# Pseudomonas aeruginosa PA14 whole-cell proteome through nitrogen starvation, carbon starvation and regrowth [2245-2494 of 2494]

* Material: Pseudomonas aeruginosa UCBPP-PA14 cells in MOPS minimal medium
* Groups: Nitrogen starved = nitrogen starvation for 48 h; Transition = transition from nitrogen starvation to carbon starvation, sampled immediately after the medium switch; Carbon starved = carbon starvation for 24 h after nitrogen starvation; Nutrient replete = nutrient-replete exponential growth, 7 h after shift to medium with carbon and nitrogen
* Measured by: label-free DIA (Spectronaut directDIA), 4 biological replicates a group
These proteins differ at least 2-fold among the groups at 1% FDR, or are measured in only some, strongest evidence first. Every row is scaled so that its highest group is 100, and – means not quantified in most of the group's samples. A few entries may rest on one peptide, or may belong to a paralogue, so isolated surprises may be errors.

gene	name	Nitrogen starved	Transition	Carbon starved	Nutrient replete
PA14_03780	Putative transcriptional regulator	54	45	50	100
ahpC	Alkyl hydroperoxide reductase C	100	80	93	49
PA14_33780	Putative transmembrane sensor	37	100	34	61
PA14_15700	Putative amino acid permease	24	69	37	100
PA14_00670	DUF1993 domain-containing protein	84	83	100	49
PA14_55070	Transposase	28	35	31	100
PA14_28290	Putative pyrophosphatase	40	23	35	100
hpt	Putative hypoxanthine phosphoribosyltransferase	50	59	65	100
lppL	Lipopeptide LppL	72	96	100	42
PA14_08490	Uncharacterized protein	41	64	39	100
PA14_41070	Methyltransf_11 domain-containing protein	93	100	72	38
braE	Branched-chain amino acid transport protein BraE	41	42	53	100
PA14_53040	MliC domain-containing protein	79	96	100	41
PA14_00160	Putative tetratricopeptide repeat domain	88	95	100	46
mmsR	Transcriptional regulator MmsR	100	88	75	40
ampE	Transmembrane protein	71	75	100	38
PA14_03150	Putative membrane protein	65	77	100	34
PA14_24960	Putative glycerol kinase	100	93	98	45
PA14_67200	Sel1 repeat family protein	42	41	28	100
ohr	Organic hydroperoxide resistance protein	58	49	51	100
PA14_15910	Putative Lysophospholipase	34	45	–	100
PA14_52080	Thioredoxin-like_fold domain-containing protein	40	27	25	100
PA14_67550	Putative transcriptional regulator	32	82	100	31
sutA	Transcriptional regulator SutA	26	48	100	76
PA14_33580	Secreted protein	69	99	100	34
fdxA	Ferredoxin	37	53	75	100
PA14_39180	Putative membrane protein	24	70	100	24
PA14_25990	Putative mMagnesium chelatase, subunit ChlI	48	52	46	100
PA14_22960	Histidine kinase	94	100	91	49
PA14_21210	Phosphoethanolamine transferase EptA	37	35	55	100
PA14_45260	Lipoprotein	99	100	93	39
PA14_72690	Putative glutamine synthetase	67	53	48	100
pqsA	Probable coenzyme A ligase	92	50	25	100
PA14_68090	Putative amino acid ABC transporter, permease protein	28	42	47	100
rplL	Large ribosomal subunit protein bL12	36	44	36	100
PA14_35770	EamA domain-containing protein	87	67	100	27
PA14_23950	Putative short-chain dehydrogenase	53	35	35	100
dctP	Probable C4-dicarboxylate-binding periplasmic protein	42	51	54	100
yehS	Uncharacterized protein	46	54	57	100
nuoK	NADH-quinone oxidoreductase subunit K	82	87	100	26
flgM	Anti-sigma-28 factor	100	55	86	26
aotJ	Arginine/ornithine binding protein AotJ	75	84	100	49
PA14_37350	Four-helix bundle copper-binding protein	100	46	64	23
narH	Respiratory nitrate reductase beta subuni	100	43	49	23
PA14_12840	Possible acetyltransferase, GNAT family	100	97	76	48
PA14_60130	Relaxase	23	–	–	100
PA14_71180	Acetylornithine deacetylase	82	98	100	45
xdhA	Xanthine dehydrogenase	92	100	74	38
PA14_45870	Sensor protein	99	100	45	92
PA14_53560	Uncharacterized protein	100	74	74	43
atsR	Putative binding protein component of ABC transporter	74	77	42	100
PA14_60110	dUTPase domain-containing protein	54	46	47	100
hisC	Putative aminotransferase	63	52	31	100
csrA	Translational regulator CsrA	100	74	79	41
wspB	CheW-like domain-containing protein	100	79	82	45
PA14_69020	TIGR02449 family protein	93	100	63	28
PA14_16300	MexR antirepressor ArmR	97	100	56	24
ssb	Single-stranded DNA-binding protein	42	48	50	100
PA14_27070	Putative membrane protein	74	79	100	35
gmk	Guanylate kinase	47	56	69	100
PA14_30980	Secreted protein	59	67	36	100
phoB	Phosphate regulon transcriptional regulatory protein PhoB	100	84	94	50
prmA	Ribosomal protein L11 methyltransferase	49	51	56	100
PA14_43770	Putative transcriptional regulator	100	97	86	31
PA14_72890	Putative transcriptional regulator	84	90	100	48
PA14_10070	Putative zinc-dependent oxidoreductase	100	58	29	78
moxR	Putative MoxR-like ATPase	81	88	100	42
ycjJ	Putative amino acid/amine transport protein	50	57	36	100
PA14_56250	Putative enoyl-CoA hydratase/isomerase	43	73	70	100
PA14_00740	Putative lipoprotein	26	50	–	100
PA14_68480	Chorismate mutase	100	72	58	33
PA14_44920	Tle cognate immunity protein 4 C-terminal domain-containing protein	36	57	36	100
PA14_42780	Uncharacterized protein	36	72	57	100
ubiK	Ubiquinone biosynthesis accessory factor UbiK	100	71	62	30
wzm	Transport permease protein	26	62	64	100
PA14_55320	Porin	66	99	100	28
rlmD	23S rRNA (uracil(1939)-C(5))-methyltransferase RlmD	51	49	45	100
PA14_53210	DUF2804 domain-containing protein	100	69	46	98
PA14_25410	Phosphodiesterase	97	100	40	46
PA14_40470	Trk system potassium uptake protein	79	80	100	44
PA14_18180	Putative Antibiotic biosynthesis monooxygenase	57	46	44	100
PA14_07340	Putative transcriptional regulator	47	38	55	100
pchE	Pyochelin synthetase PchE	100	61	45	27
PA14_34690	Putative transcriptional regulator, LysR family	94	100	87	45
PA14_37400	Putative transcriptional regulator, AraC family	100	98	71	43
PA14_15850	MutT/nudix family protein	92	92	100	41
PA14_31500	Putative acyl-coenzyme A synthetases/AMP-(Fatty) acid ligases	42	100	97	48
PA14_49040	J domain-containing protein	49	59	33	100
cti	Fatty acyl cis-trans isomerase	42	47	57	100
PA14_35760	N-acetyltransferase domain-containing protein	35	46	39	100
tatB	Sec-independent protein translocase protein TatB	100	59	39	34
secY	Protein translocase subunit SecY	44	48	54	100
PA14_28730	Putative transcriptional regulator	100	96	92	47
PA14_43420	Putative acyl-CoA dehydrogenase	34	42	42	100
PA14_40220	Putative hydrolase	68	100	89	38
fdx2	2Fe-2S ferredoxin	39	55	52	100
PA14_04690	Multidrug transporter	50	49	54	100
argP	HTH-type transcriptional regulator ArgP	93	96	100	35
crfX	CrfX protein	100	82	45	29
PA14_47450	YcgL domain-containing protein PA14_47450	33	35	37	100
PA14_09550	Putative 3-carboxymuconate cyclase	72	73	100	43
PA14_19205	Nudix hydrolase domain-containing protein	38	48	55	100
PA14_24410	DUF4381 domain-containing protein	84	100	98	43
ampR	Transcriptional regulator AmpR	48	46	50	100
PA14_01440	2-hydroxychromene-2-carboxylate isomerase	54	52	46	100
aefA	Putative small-conductance mechanosensitive channel protein	62	48	55	100
ampD	Beta-lactamase expression regulator	53	62	46	100
PA14_16140	DUF2170 family protein	53	48	51	100
PA14_00830	FGE-sulfatase domain-containing protein	51	44	33	100
kguE	Putative putative epimerase	100	71	68	37
PA14_68450	Glycine zipper domain-containing protein	30	100	65	39
PA14_42770	Putative hydrolase	100	89	86	45
PA14_16410	Putative MFS transporter	39	100	99	38
PA14_50330	Methyltranfer_dom domain-containing protein	81	77	48	100
secG	Protein-export membrane protein SecG	45	49	54	100
PA14_69280	UPF0178 protein PA14_69280	70	100	77	34
mazG	Uncharacterized protein	63	55	42	100
PA14_34100	Type VI secretion system baseplate subunit TssK	51	44	44	100
PA14_20070	Protein PsiE	86	100	50	29
PA14_00410	Putative dioxygenase	37	64	46	100
PA14_54040	Probable amino acid permease	37	36	28	100
PA14_16160	DUF1449 family protein	56	55	49	100
PA14_20980	Putative short chain dehydrogenas	100	93	–	35
selB	Selenocysteine-specific elongation factor	100	77	47	97
PA14_02660	Putative transcriptional regulator, LysR family	80	87	100	48
PA14_03010	Putative transcriptional regulator, TetR family	100	89	100	36
PA14_58690	DUF1631 domain-containing protein	48	100	52	60
PA14_01070	Type VI secretion system baseplate subunit TssF	49	32	35	100
PA14_12850	Probable acetyltransferase	50	54	58	100
PA14_51840	Probable cold-shock protein	48	47	47	100
rsfS	Ribosomal silencing factor RsfS	37	44	54	100
PA14_19380	Putative transcriptional regulator	100	77	94	45
hupA	Putative DNA-binding protein HU family	48	82	100	87
lpxO1	Lipopolysaccharide biosynthetic protein LpxO1	46	53	44	100
gltK	Putative permease of ABC transporter	80	90	100	49
prfB	Peptide chain release factor 2	47	54	58	100
glcC	Glc operon transcriptional activator	100	74	68	29
aphA	Acetylpolyamine aminohydrolase	46	95	100	75
PA14_24940	Putative oxidase	100	53	87	48
fptB	Uncharacterized protein	100	56	43	–
PA14_55820	Putative membrane protein	81	100	65	32
PA14_24390	Putative TPR domain protein	91	88	100	49
gltL	Putative ATP-binding component of ABC transporter	87	100	100	50
phaA	Probable NADH dehydrogenase	53	80	100	39
cstA	Carbon starvation protein	64	78	100	47
PA14_34050	Type VI secretion system contractile sheath large subunit	70	100	39	31
PA14_53200	DUF2059 domain-containing protein	88	91	100	50
PA14_26550	Putative lipoprotein	81	100	57	45
PA14_54070	Secreted protein	100	45	–	41
PA14_70350	Putative thioesterase	100	92	90	42
xerD	Tyrosine recombinase XerD	62	46	46	100
PA14_71340	Lipoprotein	41	70	38	100
PA14_35060	Lipoprotein	40	47	36	100
PA14_68460	Uncharacterized protein	33	58	39	100
yedE	Putative transport permease protein	34	44	54	100
aguB	N-carbamoylputrescine amidohydrolase	55	52	47	100
cspB	Putative major cold shock protein	45	72	59	100
PA14_07810	DUF3530 family protein	72	100	95	39
xcpU	General secretion pathway protein H	55	55	48	100
PA14_71250	V4R domain-containing protein	100	69	34	34
PA14_00680	Putative transcriptional regulator, LysR family	61	50	56	100
PA14_29330	Uncharacterized protein	73	100	65	32
proS	Proline--tRNA ligase	51	49	60	100
PA14_44830	Putative polysaccharide deacetylase	58	40	58	100
PA14_43510	Putative permease	75	85	100	36
PA14_54130	Probable transcriptional regulator	100	80	50	55
ihfB	Integration host factor subunit beta	100	94	84	41
toxR	Putative LysR-family transcriptional activator	61	64	43	100
PA14_31480	Putative transcriptional regulator, AraC family	93	100	92	49
PA14_63660	DUF1835 domain-containing protein	–	–	33	100
moaD	Molybdopterin converting factor, small subunit	100	81	84	39
vapI	Putative virulence-associated protein	100	70	74	37
PA14_26420	Putative TonB-dependent receptor	47	52	52	100
PA14_31000	HupE/UreJ family protein	37	46	52	100
PA14_28030	Uncharacterized protein	100	87	80	47
PA14_00140	Probable queuosine precursor transporter	68	92	100	39
PA14_50760	Putative glycerate kinase	85	89	100	44
PA14_62170	DUF4124 domain-containing protein	83	100	88	44
PA14_18870	Leucyl-tRNA synthetase	62	84	42	100
sodM	Superoxide dismutase	100	81	81	43
PA14_15710	DUF2239 family protein	49	51	59	100
PA14_48890	Replication initiation factor	100	94	93	42
PA14_36390	Putative methylase	86	84	100	43
yafE	Putative biotin synthesis protein	42	40	40	100
PA14_26670	Putative biotin carboxylase/biotin carboxyl carrier protein	55	56	49	100
PA14_64240	UPF0056 inner membrane protein	44	82	100	54
PA14_26620	Translation initiation factor 2	44	79	100	34
PA14_12690	Possible glyoxalase	84	100	50	43
pilP	Type 4 fimbrial biogenesis protein PilP	47	60	55	100
glnE	Bifunctional glutamine synthetase adenylyltransferase/adenylyl-removing enzyme	49	48	54	100
PA14_10120	Possible LysR family transcription regulator	52	51	38	100
PA14_68050	Putative membrane protein	35	49	53	100
PA14_38680	Putative transcriptional regulator, LysR family	59	45	54	100
PA14_04660	Putative signal transduction histidine kinase	47	42	48	100
PA14_19650	Putative membrane protein	100	41	64	98
lipH	Lipase chaperone	55	44	37	100
PA14_36260	Cyclic-guanylate-specific phosphodiesterase	38	74	37	100
PA14_01150	DUF1795 domain-containing protein	58	43	41	100
rpoZ	DNA-directed RNA polymerase subunit omega	42	48	46	100
PA14_46520	Lipoprotein	100	97	97	40
PA14_58230	DUF2135 domain-containing protein	44	58	61	100
PA14_16800	Putative efflux transmembrane protein	57	64	47	100
PA14_00980	FHA domain-containing protein	76	82	100	46
PA14_60530	UPF0114 protein PA14_60530	38	40	44	100
hpcD	5-carboxymethyl-2-hydroxymuconate isomerase	50	46	50	100
PA14_58515	Putative allophanate hydrolase subunit 2	100	93	91	48
PA14_26610	Anti-sigma factor SbrR	100	73	60	42
dbpA	RNA helicase DbpA	67	48	52	100
PA14_67840	Putative ABC-type amino acid transporter	46	71	72	100
PA14_42090	Putative acyl-CoA thiolase	73	82	100	49
PA14_65160	Putative membrane protein	49	61	53	100
rnfG	Ion-translocating oxidoreductase complex subunit G	100	92	87	48
acoA	Putative acetoin dehydrogenase E1 component	51	42	49	100
sdhC	Succinate dehydrogenase cytochrome b556 subunit	45	57	62	100
recX	Regulatory protein RecX	48	51	50	100
thiI	tRNA sulfurtransferase	43	66	52	100
PA14_70100	Putative Glycine/D-amino acid oxidase	68	47	49	100
PA14_16210	YaeQ family protein	39	39	40	100
tolR	Tol-Pal system protein TolR	44	62	68	100
PA14_56110	Putative membrane protein	45	58	61	100
PA14_53530	Metal-dependent hydrolase	49	83	–	100
PA14_58530	Putative allophanate hydrolase subunit 1	100	83	79	44
msrB	Peptide methionine sulfoxide reductase MsrB	71	100	88	47
PA14_00490	Putative hemolysin activation/secretion protein	49	49	54	100
PA14_15140	Isochorismatase domain-containing protein	100	96	60	45
PA14_49750	Probable MFS transporter	100	70	44	–
dsbB1	Disulfide bond formation protein B 1	63	65	100	41
hmuV	Hemin import ATP-binding protein HmuV	61	48	51	100
yjiR	Putative transcriptional regulator, GntR	48	67	52	100
PA14_11920	CidA/LrgA family protein	44	56	100	72
PA14_45700	TPM_phosphatase domain-containing protein	47	52	61	100
PA14_28440	Uncharacterized protein	81	100	87	49
PA14_29820	Putative exported protein	57	82	100	43
PA14_27530	Putative transcriptional regulator, MarR family	85	90	100	48
glmR	GlmR transcriptional regulator	89	94	100	46
putP	Sodium/proline symporter	46	47	54	100
PA14_37290	Putative allophanate hydrolase subunit 1	100	65	72	48
PA14_11010	DUF2218 domain-containing protein	50	65	77	100
PA14_57170	Histidine kinase	100	84	95	46
yqhC	Putative transcriptional regulator	100	69	46	69
PA14_29300	Putative transcriptional regulator	100	75	83	50
PA14_72360	Inhibitor of vertebrate lysozyme	70	100	67	48
PA14_40940	Probable membrane transporter protein	47	52	78	100
PA14_40150	Putative transcriptional regulator	55	86	100	48
yaaU	Putative MFS transporter	49	100	78	59
PA14_45880	Putative two-component response regulator	100	90	80	49
PA14_04350	Putative integral membrane protein	75	95	100	49
groEL	Chaperonin GroEL	69	48	53	100
pcrV	Type III secretion protein PcrV	–	–	–	100
pcrH	Regulatory protein PcrH	–	–	–	100